Title: Intracellular metabolites of human BT-474 breast cancer cells across GSK2194069 doses

BT-474 human breast cancer cells were grown in RPMI-1640 with dialyzed serum and treated for 24 h with DMSO vehicle or 50, 200 or 500 nM GSK2194069. GSK2194069 inhibits fatty acid synthase (FASN), which uses acetyl-CoA and malonyl-CoA to build palmitate. Polar metabolites and acyl-CoAs were extracted with cold methanol and measured by targeted HILIC mass spectrometry in negative ion mode.

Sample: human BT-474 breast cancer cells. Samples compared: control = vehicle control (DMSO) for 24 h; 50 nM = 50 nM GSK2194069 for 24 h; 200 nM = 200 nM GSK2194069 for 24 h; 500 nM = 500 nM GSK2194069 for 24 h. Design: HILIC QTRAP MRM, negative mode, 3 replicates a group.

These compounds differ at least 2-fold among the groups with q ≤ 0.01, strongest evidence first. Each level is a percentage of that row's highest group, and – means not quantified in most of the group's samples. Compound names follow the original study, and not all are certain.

- Malonic acid: control = <1, 50 nM = <1, 200 nM = 29, 500 nM = 100
- Malonyl-CoA: control = 4, 50 nM = 4, 200 nM = 56, 500 nM = 100
- Butyryl-CoA: control = 100, 50 nM = 43, 200 nM = 7, 500 nM = 5
- Succinic acid: control = 11, 50 nM = 8, 200 nM = 38, 500 nM = 100
- Lauroyl-CoA: control = 100, 50 nM = 86, 200 nM = 17, 500 nM = 11
- Palmitoyl-CoA: control = 100, 50 nM = 96, 200 nM = 23, 500 nM = 16
- Myristoyl-CoA: control = 100, 50 nM = 90, 200 nM = 19, 500 nM = 15
- Pyruvic acid: control = 100, 50 nM = 63, 200 nM = 39, 500 nM = 49
- Succinyl-CoA: control = 36, 50 nM = 58, 200 nM = 79, 500 nM = 100
- Palmitoleoyl-CoA: control = 100, 50 nM = 99, 200 nM = 33, 500 nM = 34

Malonyl-CoA and malonic acid rise sharply at the highest dose, as expected when the FASN substrate accumulates, and succinic acid and succinyl-CoA rise along with them. Lauroyl-, myristoyl-, palmitoyl- and palmitoleoyl-CoA fall to about a third or less of control levels at 500 nM, in line with reduced synthesis of long-chain fatty acids. Butyryl-CoA already drops at 50 nM.